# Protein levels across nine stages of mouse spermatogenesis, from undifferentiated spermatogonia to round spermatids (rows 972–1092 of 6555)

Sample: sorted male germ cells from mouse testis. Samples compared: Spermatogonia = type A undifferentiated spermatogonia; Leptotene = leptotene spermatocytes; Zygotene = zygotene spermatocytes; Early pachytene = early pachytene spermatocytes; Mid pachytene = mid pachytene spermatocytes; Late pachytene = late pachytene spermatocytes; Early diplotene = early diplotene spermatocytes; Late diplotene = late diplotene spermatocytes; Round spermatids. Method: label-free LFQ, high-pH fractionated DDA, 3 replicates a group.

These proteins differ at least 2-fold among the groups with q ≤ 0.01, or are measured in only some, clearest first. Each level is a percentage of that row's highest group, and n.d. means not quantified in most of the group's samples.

| gene name | description | Spermatogonia | Leptotene | Zygotene | Early pachytene | Mid pachytene | Late pachytene | Early diplotene | Late diplotene | Round spermatids |
| --- | --- | --- | --- | --- | --- | --- | --- | --- | --- | --- |
| Cdkn2d | Cyclin-dependent kinase 4 inhibitor D | n.d. | 21 | 8 | 6 | 13 | 40 | 77 | 100 | 40 |
| Spaca9 | Sperm acrosome-associated protein 9 | n.d. | 2 | 20 | 21 | 4 | n.d. | n.d. | 2 | 100 |
| Csrp1 | Cysteine and glycine-rich protein 1 | 100 | 34 | 28 | 17 | 13 | 5 | 4 | 5 | 10 |
| Noc4l | Nucleolar complex protein 4 homolog | 100 | 58 | 46 | 44 | 31 | 26 | 13 | 8 | 14 |
| Gorasp2 | Golgi reassembly-stacking protein 2 | 13 | 12 | 22 | 28 | 30 | 46 | 59 | 84 | 100 |
| Plod3 | Multifunctional procollagen lysine hydroxylase and glycosyltransferase LH3 | 36 | 100 | 94 | 79 | 39 | 15 | 2 | n.d. | 2 |
| Cpeb2 | Cytoplasmic polyadenylation element-binding protein 2 | 2 | 15 | 8 | 21 | 100 | 64 | 82 | 61 | 57 |
| Eloa | Elongin-A | 12 | 19 | 38 | 52 | 71 | 100 | 97 | 62 | 50 |
| Kif27 | Kinesin-like protein KIF27 | 12 | 14 | 22 | 19 | 32 | 45 | 51 | 52 | 100 |
| Wrnip1 | ATPase WRNIP1 | 89 | 88 | 100 | 74 | 29 | 18 | 9 | 5 | 13 |
| Sbds | Ribosome maturation protein SBDS | 29 | 13 | 11 | 21 | 65 | 78 | 91 | 100 | 99 |
| Rab11fip5 | Rab11 family-interacting protein 5 | 40 | 4 | 23 | 100 | 69 | 44 | 41 | 32 | 32 |
| Pkig | cAMP-dependent protein kinase inhibitor gamma | 9 | 7 | 15 | 21 | 71 | 85 | 80 | 100 | 86 |
| Ethe1 | Persulfide dioxygenase ETHE1, mitochondrial | 100 | 35 | 35 | 28 | 5 | 6 | 3 | 4 | 4 |
| Chkb | Choline/ethanolamine kinase | 12 | 11 | 12 | 16 | 49 | 67 | 100 | 81 | 81 |
| Aldoc | Fructose-bisphosphate aldolase C | 100 | 68 | 23 | 24 | 22 | 8 | 3 | 5 | 11 |
| Tmed4 | Transmembrane emp24 domain-containing protein 4 | 12 | 31 | 37 | 61 | 68 | 85 | 100 | 99 | 98 |
| Wee1 | Wee1-like protein kinase | 71 | 100 | 28 | 38 | 9 | 3 | 4 | 10 | 45 |
| Nopchap1 | NOP protein chaperone 1 | 100 | 25 | 6 | 9 | 1 | n.d. | n.d. | n.d. | n.d. |
| Mthfd1l | Monofunctional C1-tetrahydrofolate synthase, mitochondrial | 100 | 22 | 28 | 24 | 12 | 8 | 5 | 8 | 9 |
| Tbl3 | Transducin beta-like protein 3 | 100 | 93 | 88 | 66 | 43 | 33 | 15 | 11 | 21 |
| Actl7a | Actin-like protein 7A | n.d. | <1 | <1 | <1 | 1 | n.d. | n.d. | n.d. | 100 |
| Hdac5 | Histone deacetylase 5 | 9 | 100 | 11 | 4 | 5 | 2 | <1 | 3 | 2 |
| Map3k5 | Mitogen-activated protein kinase kinase kinase 5 | 100 | 21 | 20 | 9 | <1 | 4 | n.d. | n.d. | <1 |
| Ccdc77 | Coiled-coil domain-containing protein 77 | 17 | 11 | 13 | 28 | 77 | 95 | 100 | 95 | 51 |
| Wdr76 | WD repeat-containing protein 76 | 60 | 100 | <1 | <1 | <1 | 3 | 6 | 5 | 11 |
| Gmnn | Geminin | 9 | 6 | 8 | 6 | 39 | 68 | 70 | 100 | 29 |
| Ddx5 | Probable ATP-dependent RNA helicase DDX5 | 76 | 63 | 15 | 52 | 82 | 88 | 89 | 100 | 90 |
| Ctsd | Cathepsin D | 97 | 75 | 100 | 72 | 29 | 18 | 14 | 15 | 20 |
| Sh3kbp1 | SH3 domain-containing kinase-binding protein 1 | 61 | 100 | 41 | 12 | 2 | n.d. | n.d. | n.d. | 31 |
| Rars2 | Probable arginine--tRNA ligase, mitochondrial | 13 | 24 | 36 | 48 | 51 | 73 | 100 | 93 | 56 |
| Capn2 | Calpain-2 catalytic subunit | 100 | 2 | 3 | 2 | n.d. | n.d. | n.d. | n.d. | n.d. |
| Tmem168 | Transmembrane protein 168 | 44 | 6 | 36 | 59 | 53 | 75 | 93 | 100 | 75 |
| Cyria | CYFIP-related Rac1 interactor A | 100 | 37 | 20 | 18 | 6 | 2 | n.d. | n.d. | n.d. |
| Pin4 | Peptidyl-prolyl cis-trans isomerase NIMA-interacting 4 | 100 | 68 | 57 | 39 | 15 | 8 | 2 | 3 | 28 |
| Pdk3 | [Pyruvate dehydrogenase (acetyl-transferring)] kinase isozyme 3, mitochondrial | 99 | 60 | 100 | 78 | 15 | 10 | 8 | 7 | 34 |
| Slc8a2 | Sodium/calcium exchanger 2 | 3 | n.d. | n.d. | 35 | 65 | 91 | 78 | 84 | 100 |
| Epb41l2 | Band 4.1-like protein 2 | 68 | 92 | 100 | 60 | 26 | 16 | 14 | 12 | 31 |
| Pcbp3 | Poly(rC)-binding protein 3 | 10 | 11 | 19 | 23 | 51 | 53 | 77 | 100 | 100 |
| Gtsf1 | Gametocyte-specific factor 1 | 14 | 5 | 18 | 24 | 39 | 37 | 55 | 48 | 100 |
| Hook3 | Protein Hook homolog 3 | 81 | 100 | 91 | 54 | 17 | 11 | 3 | 1 | 14 |
| Fam170b | Protein FAM170B | n.d. | n.d. | <1 | <1 | n.d. | n.d. | n.d. | n.d. | 100 |
| Rnf17 | RING finger protein 17 | 16 | 28 | 25 | 29 | 72 | 100 | 87 | 84 | 55 |
| Ehd4 | EH domain-containing protein 4 | 100 | 78 | 77 | 53 | 21 | 14 | 11 | 12 | 14 |
| Psme2 | Proteasome activator complex subunit 2 | 100 | 91 | 71 | 47 | 26 | 15 | 12 | 9 | 14 |
| Gldc | Glycine dehydrogenase (decarboxylating), mitochondrial | 16 | <1 | 2 | 100 | <1 | n.d. | 6 | <1 | <1 |
| Tppp3 | Tubulin polymerization-promoting protein family member 3 | 100 | 53 | 20 | 13 | 8 | 3 | 3 | 5 | 4 |
| Gstm5 | Glutathione S-transferase Mu 5 | 13 | 13 | 13 | 14 | 54 | 62 | 86 | 100 | 85 |
| Cpne3 | Copine-3 | 34 | 88 | 100 | 91 | 39 | 23 | 16 | 11 | 21 |
| Saxo4 | Stabilizer of axonemal microtubules 4 | n.d. | n.d. | n.d. | n.d. | n.d. | <1 | <1 | 3 | 100 |
| Rad54b | DNA repair and recombination protein RAD54B | 44 | 44 | 8 | 19 | 100 | 61 | 13 | 2 | 7 |
| Flacc1 | Flagellum-associated coiled-coil domain-containing protein 1 | n.d. | n.d. | n.d. | 4 | 43 | 59 | 84 | 74 | 100 |
| Chordc1 | Cysteine and histidine-rich domain-containing protein 1 | 23 | 17 | 18 | 28 | 79 | 100 | 67 | 72 | 84 |
| Orc3 | Origin recognition complex subunit 3 | 49 | 100 | 1 | 17 | 27 | 29 | 27 | 32 | 16 |
| Srfbp1 | Serum response factor-binding protein 1 | 100 | 73 | 62 | 72 | 7 | 5 | 4 | 5 | 8 |
| Gk | Glycerol kinase | n.d. | 7 | 14 | 10 | 9 | 22 | 39 | 70 | 100 |
| Calu | Calumenin | 83 | 100 | 71 | 56 | 19 | 16 | 13 | 12 | 24 |
| Emc3 | ER membrane protein complex subunit 3 | 27 | 53 | 100 | 81 | 28 | 19 | 15 | 18 | 18 |
| Naa20 | N-alpha-acetyltransferase 20 | 13 | 5 | 29 | 52 | 82 | 96 | 100 | 70 | 76 |
| Cfap74 | Cilia- and flagella-associated protein 74 | 3 | n.d. | n.d. | n.d. | 20 | 41 | 41 | 100 | 61 |
| Osbpl1a | Oxysterol-binding protein-related protein 1 | 32 | 4 | 19 | 24 | 27 | 21 | 35 | 74 | 100 |
| Stxbp3 | Syntaxin-binding protein 3 | 80 | 91 | 100 | 63 | 13 | 7 | 4 | 3 | 9 |
| Ankar | Ankyrin and armadillo repeat-containing protein | n.d. | 5 | 4 | 4 | 4 | 36 | 44 | 100 | 54 |
| Dtl | Denticleless protein homolog | 13 | 23 | 26 | 73 | 100 | 46 | 10 | 5 | 15 |
| Carhsp1 | Calcium-regulated heat stable protein 1 | 63 | 100 | 66 | 38 | 16 | 3 | 9 | 4 | 12 |
| Gsto2 | Glutathione S-transferase omega-2 | n.d. | n.d. | 3 | 3 | 6 | 16 | 27 | 38 | 100 |
| Spata24 | Spermatogenesis-associated protein 24 | n.d. | 2 | 4 | 22 | 48 | 45 | 67 | 100 | 55 |
| Lclat1 | Lysocardiolipin acyltransferase 1 | 39 | 10 | 48 | 100 | 97 | 78 | 73 | 82 | 54 |
| Eif5a2 | Eukaryotic translation initiation factor 5A-2 | 11 | 100 | 7 | 4 | n.d. | n.d. | 1 | n.d. | 3 |
| Cavin1 | Caveolae-associated protein 1 | 100 | 24 | 12 | 11 | 4 | n.d. | n.d. | n.d. | 10 |
| Prdx3 | Thioredoxin-dependent peroxide reductase, mitochondrial | 100 | 28 | 16 | 27 | 16 | 6 | 3 | 4 | 14 |
| Cdca8 | Borealin | 34 | 20 | 12 | 18 | 16 | 28 | 51 | 100 | 34 |
| Gopc | Golgi-associated PDZ and coiled-coil motif-containing protein | 12 | 29 | 26 | 19 | 32 | 64 | 100 | 95 | 70 |
| Rab28 | Ras-related protein Rab-28 | 9 | 34 | 28 | 38 | 100 | 79 | 61 | 50 | 50 |
| Insl6 | Insulin-like peptide INSL6 | n.d. | <1 | n.d. | <1 | <1 | 4 | 2 | 11 | 100 |
| Serpinb1a | Leukocyte elastase inhibitor A | 100 | 1 | <1 | <1 | n.d. | n.d. | n.d. | n.d. | n.d. |
| Snx18 | Sorting nexin-18 | 100 | 20 | 7 | 7 | 5 | n.d. | n.d. | n.d. | 1 |
| Cpt2 | Carnitine O-palmitoyltransferase 2, mitochondrial | 16 | 23 | 40 | 53 | 57 | 66 | 75 | 100 | 90 |
| Fmnl1 | Formin-like protein 1 | 100 | 21 | 14 | 13 | 1 | 2 | 2 | 6 | 10 |
| Mpst | 3-mercaptopyruvate sulfurtransferase | 100 | <1 | n.d. | <1 | n.d. | <1 | n.d. | n.d. | n.d. |
| Lpp | Lipoma-preferred partner homolog | 100 | 27 | 15 | 18 | 5 | <1 | n.d. | n.d. | 43 |
| Snx27 | Sorting nexin-27 | 15 | 42 | 40 | 46 | 82 | 100 | 100 | 78 | 70 |
| Gk2 | Glycerol kinase 2 | 7 | <1 | 1 | 1 | 6 | 22 | 37 | 73 | 100 |
| Kdm3a | Lysine-specific demethylase 3A | 27 | 17 | 23 | 39 | 97 | 100 | 91 | 86 | 58 |
| Huwe1 | E3 ubiquitin-protein ligase HUWE1 | 59 | 100 | 71 | 54 | 39 | 25 | 18 | 16 | 23 |
| Echdc1 | Ethylmalonyl-CoA decarboxylase | 17 | 4 | 10 | 10 | 29 | 37 | 94 | 100 | 51 |
| Fto | Alpha-ketoglutarate-dependent dioxygenase FTO | 100 | 72 | 42 | 30 | 30 | 26 | 9 | 5 | 19 |
| Samhd1 | Deoxynucleoside triphosphate triphosphohydrolase SAMHD1 | 100 | 42 | 33 | 26 | 19 | 19 | 16 | 14 | 16 |
| Mindy4 | Probable ubiquitin carboxyl-terminal hydrolase MINDY-4 | 5 | 3 | 3 | 8 | 77 | 85 | 69 | 96 | 100 |
| Ctnnb1 | Catenin beta-1 | 100 | 67 | 55 | 46 | 22 | 12 | 10 | 8 | 14 |
| Tnp2 | Nuclear transition protein 2 | n.d. | 11 | 14 | 40 | 3 | n.d. | n.d. | 4 | 100 |
| Trim71 | E3 ubiquitin-protein ligase TRIM71 | 100 | 4 | 1 | 2 | 1 | <1 | n.d. | 3 | <1 |
| Mesd | LRP chaperone MESD | 23 | 12 | 28 | 60 | 58 | 63 | 82 | 95 | 100 |
| Osbpl8 | Oxysterol-binding protein-related protein 8 | 13 | 47 | 93 | 100 | 63 | 40 | 44 | 42 | 35 |
| Capns1 | Calpain small subunit 1 | 29 | 7 | 4 | 5 | 6 | 27 | 27 | 41 | 100 |
| Gnaq | Guanine nucleotide-binding protein G(q) subunit alpha | 100 | 51 | 54 | 40 | 15 | 8 | 5 | 6 | 8 |
| Mia3 | Transport and Golgi organization protein 1 homolog | 15 | 13 | 22 | 28 | 53 | 81 | 89 | 100 | 77 |
| Msrb3 | Methionine-R-sulfoxide reductase B3, mitochondrial | 6 | n.d. | n.d. | n.d. | 7 | 42 | 74 | 87 | 100 |
| Tuba4a | Tubulin alpha-4A chain | 88 | 71 | 100 | 71 | 12 | 8 | 6 | 15 | 30 |
| Impa1 | Inositol monophosphatase 1 | 14 | 27 | 21 | 20 | 46 | 67 | 80 | 99 | 100 |
| Rcor1 | REST corepressor 1 | 23 | 9 | 34 | 87 | 97 | 100 | 64 | 43 | 44 |
| Rcor2 | REST corepressor 2 | 100 | 80 | 23 | 19 | 14 | 18 | 15 | 13 | 8 |
| Ehd2 | EH domain-containing protein 2 | 100 | 48 | 21 | 17 | 7 | n.d. | n.d. | 3 | 9 |
| Erap1 | Endoplasmic reticulum aminopeptidase 1 | 100 | 25 | 24 | 26 | 7 | 9 | <1 | 3 | 3 |
| Myo1c | Unconventional myosin-Ic | 72 | 100 | 66 | 48 | 24 | 18 | 9 | 8 | 22 |
| Trappc10 | Trafficking protein particle complex subunit 10 | 6 | 25 | 33 | 41 | 65 | 100 | 93 | 77 | 66 |
| Hnrnpul1 | Heterogeneous nuclear ribonucleoprotein U-like protein 1 | 22 | 17 | 21 | 28 | 58 | 69 | 90 | 100 | 94 |
| Mrgbp | MRG/MORF4L-binding protein | 12 | 16 | 23 | 48 | 76 | 89 | 84 | 100 | 74 |
| Ak3 | GTP:AMP phosphotransferase AK3, mitochondrial | 100 | 9 | 6 | 8 | 9 | 4 | 9 | 12 | 16 |
| Rfk | Riboflavin kinase | 41 | 100 | 11 | 15 | 4 | 2 | n.d. | n.d. | 16 |
| Mtco2 | Cytochrome c oxidase subunit 2 | 26 | 13 | 16 | 21 | 39 | 54 | 60 | 100 | 67 |
| Cog7 | Conserved oligomeric Golgi complex subunit 7 | 17 | 24 | 25 | 29 | 64 | 88 | 97 | 100 | 90 |
| Coprs | Coordinator of PRMT5 and differentiation stimulator | 19 | 16 | 12 | 17 | 91 | 100 | 95 | 78 | 48 |
| Cog6 | Conserved oligomeric Golgi complex subunit 6 | 12 | 23 | 18 | 18 | 52 | 61 | 82 | 100 | 75 |
| Slx9 | Ribosome biogenesis protein SLX9 homolog | 100 | 72 | 25 | 42 | 21 | 21 | 8 | 4 | 8 |
| Crtap | Cartilage-associated protein | 100 | 18 | 10 | 7 | 2 | n.d. | n.d. | n.d. | 1 |
| Dck | Deoxycytidine kinase | 100 | 99 | 6 | 5 | 2 | n.d. | n.d. | n.d. | 2 |
| Med14 | Mediator of RNA polymerase II transcription subunit 14 | 100 | <1 | 4 | <1 | n.d. | n.d. | n.d. | <1 | n.d. |
| Bgn | Biglycan | 15 | 25 | 63 | 94 | 11 | 5 | n.d. | 22 | 100 |
| Atp6ap2 | Renin receptor | 11 | 31 | 100 | 97 | 42 | 25 | 17 | 15 | 15 |
| Tab3 | TGF-beta-activated kinase 1 and MAP3K7-binding protein 3 | 56 | 100 | 47 | 33 | 3 | n.d. | n.d. | n.d. | n.d. |